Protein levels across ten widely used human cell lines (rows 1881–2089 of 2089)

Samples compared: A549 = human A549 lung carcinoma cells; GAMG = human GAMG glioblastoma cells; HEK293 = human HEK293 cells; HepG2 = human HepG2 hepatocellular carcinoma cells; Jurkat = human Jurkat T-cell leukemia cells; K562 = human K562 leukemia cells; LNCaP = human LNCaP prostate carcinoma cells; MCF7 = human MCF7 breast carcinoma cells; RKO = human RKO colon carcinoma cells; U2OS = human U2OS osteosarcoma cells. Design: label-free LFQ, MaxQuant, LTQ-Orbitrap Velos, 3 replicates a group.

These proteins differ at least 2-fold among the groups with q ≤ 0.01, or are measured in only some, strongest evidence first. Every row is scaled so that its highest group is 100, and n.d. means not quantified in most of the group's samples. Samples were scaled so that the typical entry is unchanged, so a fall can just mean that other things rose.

gene_name	protein	A549	GAMG	HEK293	HepG2	Jurkat	K562	LNCaP	MCF7	RKO	U2OS
AKT2	RAC-beta serine/threonine-protein kinase	94	36	54	14	100	21	34	36	19	78
PDCD11	Protein RRP5 homolog	43	16	33	100	16	39	26	37	36	29
PRSS8	Prostasin	n.d.	n.d.	n.d.	9	n.d.	n.d.	100	17	n.d.	n.d.
AAGAB	Alpha- and gamma-adaptin-binding protein p34	77	66	58	14	58	100	32	72	61	97
STAT1	Signal transducer and activator of transcription 1-alpha/beta	100	90	44	56	41	28	12	27	23	61
RFC4	Replication factor C subunit 4	29	20	39	16	100	63	24	37	23	46
CLUH	Clustered mitochondria protein homolog	80	28	61	54	19	94	45	100	66	46
TRIOBP	TRIO and F-actin-binding protein	100	74	13	11	33	n.d.	89	46	11	68
RAVER1	Ribonucleoprotein PTB-binding 1	43	26	75	24	27	100	15	40	19	20
TUT7	Terminal uridylyltransferase 7	13	47	53	12	48	100	57	25	62	67
ZC3H11A	Zinc finger CCCH domain-containing protein 11A	43	15	60	18	100	61	62	36	23	65
MAN2B1	Lysosomal alpha-mannosidase	16	20	36	100	13	12	99	20	33	15
PACS1	Phosphofurin acidic cluster sorting protein 1	100	93	30	22	68	15	34	76	68	43
GTF2E1	General transcription factor IIE subunit 1	23	17	28	33	49	58	73	43	100	93
SEL1L	Protein sel-1 homolog 1	66	41	20	100	24	12	30	44	20	17
GOPC	Golgi-associated PDZ and coiled-coil motif-containing protein	47	63	61	100	14	61	34	13	36	44
MOGS	Mannosyl-oligosaccharide glucosidase	32	47	12	100	25	15	17	61	19	15
HELZ	Probable helicase with zinc finger domain	11	20	56	46	100	61	48	37	80	42
NCKAP1	Nck-associated protein 1	78	100	96	70	13	47	46	79	63	96
C17orf75	Protein Njmu-R1	18	100	45	20	26	12	54	34	18	25
QSOX2	Sulfhydryl oxidase 2	22	28	25	100	46	17	40	51	68	19
PPP4R1	Serine/threonine-protein phosphatase 4 regulatory subunit 1	48	100	26	70	48	78	16	43	66	96
IARS2	Isoleucine--tRNA ligase, mitochondrial	64	35	38	97	47	42	100	25	19	21
PSME4	Proteasome activator complex subunit 4	35	25	48	100	19	84	19	55	82	58
APBB1IP	Amyloid beta A4 precursor protein-binding family B member 1-interacting protein	n.d.	11	n.d.	n.d.	100	n.d.	n.d.	n.d.	n.d.	n.d.
TIMM21	Mitochondrial import inner membrane translocase subunit Tim21	36	21	16	18	12	15	100	17	57	64
CASP3	Caspase-3	19	15	100	48	64	71	15	12	24	27
ATM	Serine-protein kinase ATM	31	67	83	100	20	55	23	13	66	48
B4DWA9	cDNA FLJ57214, highly similar to TBC1 domain family member 22A	13	12	12	20	n.d.	n.d.	43	15	84	100
PEBP1	Phosphatidylethanolamine-binding protein 1	16	19	22	100	20	47	48	28	51	15
DNMT1	DNA (cytosine-5)-methyltransferase 1	100	22	80	15	56	79	18	70	26	49
MCTS1	Malignant T-cell-amplified sequence 1	69	99	100	61	43	13	12	34	20	17
ATXN10	Ataxin-10	77	29	40	56	100	47	66	38	20	19
TOE1	Target of EGR1 protein 1	13	15	37	13	38	56	30	28	100	23
GAPVD1	GTPase-activating protein and VPS9 domain-containing protein 1	24	42	68	30	43	100	12	59	80	34
FTO	Alpha-ketoglutarate-dependent dioxygenase FTO	47	27	65	92	100	23	51	13	22	44
KIF3B	Kinesin-like protein KIF3B	36	71	52	31	21	17	72	52	100	89
GFM1	Elongation factor G, mitochondrial	48	25	38	47	16	57	100	60	33	18
FHOD1	FH1/FH2 domain-containing protein 1	65	68	35	27	20	100	23	74	57	66
HINT2	Adenosine 5'-monophosphoramidase HINT2	57	70	18	100	22	14	66	35	16	16
COIL	Coilin	57	28	99	66	15	100	43	80	17	48
LSM14A	Protein LSM14 homolog A	100	15	69	15	41	45	39	48	13	45
SKA1	SKA complex subunit 1	10	10	16	n.d.	46	100	n.d.	26	13	40
CAPN1	Calpain-1 catalytic subunit	56	86	21	74	100	53	37	94	57	30
SPAG9	C-Jun-amino-terminal kinase-interacting protein 4	66	88	100	82	28	44	20	19	16	31
DCAF13	DDB1- and CUL4-associated factor 13	80	18	99	82	32	100	38	63	94	74
HADHA	Trifunctional enzyme subunit alpha, mitochondrial	16	17	13	100	17	13	36	16	16	30
TIMM23B/TIMM23	Mitochondrial import inner membrane translocase subunit Tim23B	45	17	25	27	14	100	72	23	37	64
LARS2	Leucine--tRNA ligase, mitochondrial	20	23	25	52	38	51	100	19	46	22
ATP2A2	Sarcoplasmic/endoplasmic reticulum calcium ATPase 2	100	34	27	31	17	26	33	26	18	19
ATP1B3	Sodium/potassium-transporting ATPase subunit beta-3	18	100	41	57	58	32	90	59	22	21
URM1	Ubiquitin-related modifier 1	12	18	n.d.	16	22	n.d.	n.d.	12	100	n.d.
VASP	Vasodilator-stimulated phosphoprotein	92	71	15	43	21	23	15	100	58	21
RO60	RNA-binding protein RO60	37	53	67	68	51	81	100	48	76	13
GART	Trifunctional purine biosynthetic protein adenosine-3	32	24	82	65	29	100	14	25	74	16
ELP2	Elongator complex protein 2	19	22	37	46	67	100	15	34	51	22
COPS4	COP9 signalosome complex subunit 4	21	63	85	58	100	89	47	31	90	49
TMPO	Lamina-associated polypeptide 2, isoform alpha	100	19	56	13	60	58	28	47	41	28
NFAT5	Nuclear factor of activated T-cells 5	25	33	18	65	13	60	28	13	57	100
YES1	Tyrosine-protein kinase Yes	54	100	92	89	13	50	78	38	37	39
USP8	Ubiquitin carboxyl-terminal hydrolase 8	100	54	62	40	66	48	14	89	60	36
TBL1XR1	F-box-like/WD repeat-containing protein TBL1XR1	19	46	45	19	100	62	16	19	55	21
EIF4B	Eukaryotic translation initiation factor 4B	63	25	60	52	13	63	21	63	17	100
HNRNPLL	Heterogeneous nuclear ribonucleoprotein L-like	68	53	91	78	52	100	42	29	48	19
EIF4G3	Eukaryotic translation initiation factor 4 gamma 3	43	79	100	36	21	29	50	27	41	18
USP47	Ubiquitin carboxyl-terminal hydrolase 47	38	45	51	18	100	84	25	25	23	63
RIPK1	Receptor-interacting serine/threonine-protein kinase 1	29	65	33	19	31	100	14	45	27	59
SNX18	Sorting nexin-18	14	43	40	14	24	n.d.	25	66	n.d.	100
SLC12A2	Solute carrier family 12 member 2	100	20	64	14	19	35	43	34	16	39
AFG3L2	Mitochondrial inner membrane m-AAA protease component AFG3L2	26	38	20	46	24	39	100	24	38	25
VPS50	Syndetin	31	100	95	19	38	41	41	44	35	15
PML-RAR	PML-RAR protein	n.d.	n.d.	n.d.	n.d.	n.d.	n.d.	n.d.	100	n.d.	19
MACROH2A1	Core histone macro-H2A.1	54	66	60	82	81	82	100	46	60	14
PITPNB	Phosphatidylinositol transfer protein beta isoform	21	21	50	19	68	36	15	26	36	100
PFAS	Phosphoribosylformylglycinamidine synthase	100	26	62	86	34	91	22	42	97	32
TNFAIP3	Tumor necrosis factor alpha-induced protein 3	n.d.	18	n.d.	38	100	n.d.	n.d.	n.d.	n.d.	19
ADPRS	ADP-ribosylhydrolase ARH3	14	64	62	79	69	19	100	33	19	68
CD2AP	CD2-associated protein	25	46	44	23	16	100	32	32	26	66
SMYD5	Protein-lysine N-trimethyltransferase SMYD5	20	16	22	66	100	47	19	33	63	65
TMOD3	Tropomodulin-3	100	44	35	20	35	14	18	14	16	70
RRAGC	Ras-related GTP-binding protein C	14	100	43	35	64	26	46	20	49	52
LUC7L	Putative RNA-binding protein Luc7-like 1	67	16	72	24	55	20	15	100	22	83
IPO7	Importin-7	100	69	30	53	22	35	15	29	16	15
DPM1	Dolichol-phosphate mannosyltransferase subunit 1	24	50	16	36	53	19	63	46	100	27
AATF	Protein AATF	41	17	59	87	54	76	33	50	100	47
AK2	Adenylate kinase 2, mitochondrial	25	34	56	51	33	69	100	37	58	22
POMK	Protein O-mannose kinase	32	19	7	17	8	n.d.	32	41	29	100
GOLGB1	Golgin subfamily B member 1	79	81	47	43	36	19	100	50	32	50
SDHB	Succinate dehydrogenase [ubiquinone] iron-sulfur subunit, mitochondrial	66	38	58	77	71	33	100	31	28	22
CHMP4B	Charged multivesicular body protein 4b	18	49	30	44	18	16	20	20	100	37
ACO2	Aconitate hydratase, mitochondrial	25	36	31	93	69	62	100	39	46	58
PIK3C2A	Phosphatidylinositol 4-phosphate 3-kinase C2 domain-containing subunit alpha	86	72	66	62	22	33	50	50	100	95
CLASP2	CLIP-associating protein 2	100	30	67	18	42	71	45	26	33	30
TUBGCP3	Gamma-tubulin complex component 3	45	62	74	33	100	19	60	20	49	44
FOXK1	Forkhead box protein K1	34	54	17	21	43	37	60	39	60	100
BAZ1B	Tyrosine-protein kinase BAZ1B	83	47	65	22	66	100	52	70	37	60
MRPL4	Large ribosomal subunit protein uL4m	74	51	54	100	16	48	80	57	42	25
COQ5	2-methoxy-6-polyprenyl-1,4-benzoquinol methylase, mitochondrial	100	43	15	62	27	21	56	39	28	47
SARS2	Serine--tRNA ligase, mitochondrial	96	26	40	64	77	27	100	53	20	24
FNDC3A	Fibronectin type-III domain-containing protein 3A	33	31	50	100	24	36	96	19	80	61
NDUFS4	NADH dehydrogenase [ubiquinone] iron-sulfur protein 4, mitochondrial	34	26	16	49	24	18	100	51	19	47
PUM2	Pumilio homolog 2	51	15	59	19	69	21	16	35	46	100
DNAJA1	DnaJ homolog subfamily A member 1	69	21	40	38	37	100	26	48	26	65
FEN1	Flap endonuclease 1	47	47	42	16	100	27	35	85	31	68
PDS5B	Sister chromatid cohesion protein PDS5 homolog B	24	32	28	34	100	23	58	27	31	24
KDM1A	Lysine-specific histone demethylase 1A	38	21	38	39	92	100	30	36	24	18
GDI1	Rab GDP dissociation inhibitor alpha	27	99	71	36	100	18	81	49	75	66
NPEPPS	Puromycin-sensitive aminopeptidase	49	65	67	100	20	48	65	49	41	43
DDX19A	ATP-dependent RNA helicase DDX19A	49	43	46	80	17	100	33	58	66	65
ELP3	Elongator complex protein 3	55	18	53	59	66	100	16	20	41	50
GLO1	Lactoylglutathione lyase	18	51	48	71	41	56	100	26	91	26
TRIM28	Transcription intermediary factor 1-beta	38	22	70	32	46	68	100	56	42	18
RBM12	RNA-binding protein 12	68	69	18	66	84	19	49	46	27	100
OGFOD1	Prolyl 3-hydroxylase OGFOD1	33	17	61	100	31	91	29	41	76	60
SAE1	SUMO-activating enzyme subunit 1	66	28	93	74	89	100	34	57	29	76
SMARCC1	SWI/SNF complex subunit SMARCC1	33	54	47	36	100	58	30	34	19	41
LETM1	Mitochondrial proton/calcium exchanger protein	44	42	39	69	51	42	100	32	92	18
CAD	Multifunctional protein CAD	100	37	100	35	98	94	24	81	62	70
GOT2	Aspartate aminotransferase, mitochondrial	30	24	22	59	32	23	60	24	100	23
DIS3	Exosome complex exonuclease RRP44	35	22	68	70	47	60	23	26	100	57
IMUP	Immortalization up-regulated protein	100	n.d.	n.d.	n.d.	n.d.	n.d.	n.d.	n.d.	19	98
HYOU1	Hypoxia up-regulated protein 1	27	39	23	100	23	31	50	63	27	25
HSD17B4	Peroxisomal multifunctional enzyme type 2	85	66	38	100	56	56	87	52	27	20
TBL2	Transducin beta-like protein 2	80	63	25	84	26	44	100	97	59	21
GFPT1	Glutamine--fructose-6-phosphate aminotransferase [isomerizing] 1	34	28	24	100	38	20	44	23	55	42
DNAJC2	DnaJ homolog subfamily C member 2	44	34	92	24	59	100	29	79	59	32
TPP2	Tripeptidyl-peptidase 2	38	31	52	70	100	75	25	25	87	36
DNAJC8	DnaJ homolog subfamily C member 8	20	55	59	25	100	82	78	20	77	38
POFUT1	GDP-fucose protein O-fucosyltransferase 1	22	100	47	88	17	41	63	40	22	64
SMCHD1	Structural maintenance of chromosomes flexible hinge domain-containing protein 1	28	43	37	29	56	100	69	20	40	37
POLR1F	DNA-directed RNA polymerase I subunit RPA43	30	19	56	26	21	76	69	45	100	69
PRKAA1	5'-AMP-activated protein kinase catalytic subunit alpha-1	62	100	42	23	80	36	24	29	32	54
MIOS	GATOR2 complex protein MIOS	19	33	43	24	34	100	98	49	53	85
TSR1	Pre-rRNA-processing protein TSR1 homolog	39	24	57	54	49	100	34	41	98	36
SSRP1	FACT complex subunit SSRP1	100	38	80	61	75	63	24	49	58	48
PPME1	Protein phosphatase methylesterase 1	43	35	18	36	61	100	98	28	87	82
AIFM1	Apoptosis-inducing factor 1, mitochondrial	63	57	51	81	48	52	100	56	48	22
ARPC4	Actin-related protein 2/3 complex subunit 4	59	65	32	52	78	21	48	68	49	100
CHLSN	Protein cholesin	52	100	19	55	76	n.d.	99	74	67	38
PNPO	Pyridoxine-5'-phosphate oxidase	37	20	35	91	27	19	100	35	38	42
FKBP5	Peptidyl-prolyl cis-trans isomerase FKBP5	21	25	36	65	57	77	100	40	79	33
WDR33	pre-mRNA 3' end processing protein WDR33	37	19	83	19	20	46	48	52	19	100
TBCE	Tubulin-specific chaperone E	72	34	91	35	100	93	36	20	22	45
BLVRB	Flavin reductase (NADPH)	63	49	19	30	19	100	62	64	34	42
KIAA1671	Uncharacterized protein KIAA1671	25	48	64	26	n.d.	n.d.	36	100	48	72
AP2B1	AP-2 complex subunit beta	65	100	28	67	54	35	45	28	21	37
PRPS1	Ribose-phosphate pyrophosphokinase 1	48	67	69	33	100	59	19	43	60	23
ACACA	Acetyl-CoA carboxylase 1	90	89	32	55	26	100	32	30	31	31
HECA	Headcase protein homolog	n.d.	57	n.d.	n.d.	100	n.d.	14	13	17	n.d.
SYMPK	Symplekin	61	21	56	57	66	100	42	56	43	70
UBR4	E3 ubiquitin-protein ligase UBR4	64	68	43	88	100	56	20	34	84	44
SHMT2	Serine hydroxymethyltransferase, mitochondrial	41	20	45	44	38	25	100	36	36	43
GPHN	Gephyrin	48	27	85	96	100	21	56	73	47	99
PDCD5	Programmed cell death protein 5	100	65	54	39	42	90	24	28	29	43
CRYZ	Quinone oxidoreductase	78	68	50	100	55	59	44	21	64	31
SLC25A10	Mitochondrial dicarboxylate carrier	17	n.d.	n.d.	n.d.	19	n.d.	100	20	18	n.d.
SEC61G	Protein transport protein Sec61 subunit gamma	28	39	21	52	37	21	85	73	66	100
DNAJC11	DnaJ homolog subfamily C member 11	45	33	33	68	84	92	100	41	42	25
RAP2B	Ras-related protein Rap-2b	25	94	38	87	48	74	29	56	50	100
HEATR1	HEAT repeat-containing protein 1	72	26	37	74	34	94	43	48	100	55
TKT	Transketolase	95	100	30	57	49	29	42	59	24	27
PPM1B	Protein phosphatase 1B	77	100	83	41	69	70	23	25	26	92
TERF2	Telomeric repeat-binding factor 2	43	22	34	23	100	23	92	31	58	59
NSFL1C	NSFL1 cofactor p47	85	91	33	77	46	65	69	27	80	100
UFL1	E3 UFM1-protein ligase 1	23	48	29	38	100	29	100	69	53	27
ACTBL2	Beta-actin-like protein 2	n.d.	31	n.d.	n.d.	n.d.	n.d.	n.d.	100	n.d.	n.d.
ADH5	Alcohol dehydrogenase class-3	36	36	25	100	64	75	35	36	35	61
LTA4H	Leukotriene A-4 hydrolase	100	66	91	50	51	26	29	30	70	46
PDIA4	Protein disulfide-isomerase A4	54	64	32	100	48	50	56	66	47	27
NAT10	RNA cytidine acetyltransferase	61	28	69	84	52	100	37	65	67	32
TSNAX	Translin-associated protein X	24	24	44	100	59	56	48	24	56	43
PFN1	Profilin-1	54	33	30	42	71	82	33	45	100	47
RPS20	Small ribosomal subunit protein uS10	27	34	31	35	64	53	37	80	82	100
HUWE1	E3 ubiquitin-protein ligase HUWE1	66	100	51	36	76	27	65	48	44	34
EIF6	Eukaryotic translation initiation factor 6	95	100	28	85	32	49	38	25	52	44
COPG1	Coatomer subunit gamma-1	94	59	50	100	27	33	61	62	58	34
NLN	Neurolysin, mitochondrial	84	78	29	50	26	40	100	61	28	92
PPIP5K1	Inositol hexakisphosphate and diphosphoinositol-pentakisphosphate kinase 1	n.d.	47	43	n.d.	80	72	51	37	100	36
RBBP7	Histone-binding protein RBBP7	92	40	100	38	85	48	28	43	33	54
PDS5A	Sister chromatid cohesion protein PDS5 homolog A	63	67	90	28	100	65	25	42	52	40
DHX16	Pre-mRNA-splicing factor ATP-dependent RNA helicase DHX16	41	40	100	47	76	83	26	42	71	36
FARSB	Phenylalanine--tRNA ligase beta subunit	53	34	30	37	59	60	100	72	88	34
UBR5	E3 ubiquitin-protein ligase UBR5	49	27	74	28	100	100	65	63	27	41
DPYSL5	Dihydropyrimidinase-related protein 5	49	32	100	n.d.	12	n.d.	37	26	67	69
CEBPZ	CCAAT/enhancer-binding protein zeta	64	28	54	67	31	100	35	56	62	79
SF3B2	Splicing factor 3B subunit 2	100	61	74	43	51	48	51	47	29	27
OPA1	Dynamin-like GTPase OPA1, mitochondrial	29	51	41	34	42	37	100	69	56	40
FARSA	Phenylalanine--tRNA ligase alpha subunit	42	29	41	38	67	87	94	59	100	37
USP9X	Ubiquitin carboxyl-terminal hydrolase 9X	77	100	94	44	43	49	31	40	70	71
AARS1	Alanine--tRNA ligase, cytoplasmic	52	32	39	69	76	43	100	77	56	55
LARS1	Leucine--tRNA ligase, cytoplasmic	44	38	48	38	89	58	95	40	100	35
CDC5L	Cell division cycle 5-like protein	39	29	62	34	64	100	36	47	31	65
DHX57	Putative ATP-dependent RNA helicase DHX57	100	67	90	31	32	67	32	47	81	97
CLCN3	H(+)/Cl(-) exchange transporter 3	n.d.	15	21	18	66	n.d.	100	n.d.	34	16
NDUFS1	NADH-ubiquinone oxidoreductase 75 kDa subunit, mitochondrial	78	38	51	69	33	47	100	54	42	30
SNRNP40	U5 small nuclear ribonucleoprotein 40 kDa protein	42	38	62	47	98	99	81	60	100	57
ADGRL2	Adhesion G protein-coupled receptor L2	55	36	100	48	n.d.	n.d.	n.d.	n.d.	n.d.	94
LAPTM4A	Lysosomal-associated transmembrane protein 4A	23	100	76	27	n.d.	n.d.	24	18	51	n.d.
DYNLT3	Dynein light chain Tctex-type 3	62	100	47	36	n.d.	17	97	69	93	51
NFYA	Nuclear transcription factor Y subunit alpha	16	n.d.	25	n.d.	74	n.d.	55	56	27	100
ATP5F1D	ATP synthase F(1) complex subunit delta, mitochondrial	33	33	16	51	58	n.d.	100	27	67	63
EIF1AX	Eukaryotic translation initiation factor 1A, X-chromosomal	n.d.	n.d.	100	n.d.	n.d.	n.d.	n.d.	n.d.	n.d.	37
TUBA1A	Tubulin alpha-1A chain	n.d.	48	n.d.	n.d.	55	n.d.	n.d.	66	100	75
TDG	G/T mismatch-specific thymine DNA glycosylase	n.d.	n.d.	n.d.	n.d.	n.d.	n.d.	100	91	n.d.	n.d.
S100A1	Protein S100-A1	n.d.	n.d.	n.d.	100	n.d.	n.d.	n.d.	n.d.	n.d.	n.d.
TRBC1/TRBC2	T cell receptor beta constant 1	n.d.	n.d.	n.d.	n.d.	100	n.d.	n.d.	n.d.	n.d.	n.d.
CEACAM1	Cell adhesion molecule CEACAM1	n.d.	n.d.	n.d.	100	n.d.	n.d.	n.d.	n.d.	n.d.	n.d.
SELL	L-selectin	n.d.	n.d.	n.d.	n.d.	100	n.d.	n.d.	n.d.	n.d.	n.d.
AKR7A3	Aldo-keto reductase family 7 member A3	n.d.	n.d.	n.d.	n.d.	n.d.	n.d.	n.d.	n.d.	100	n.d.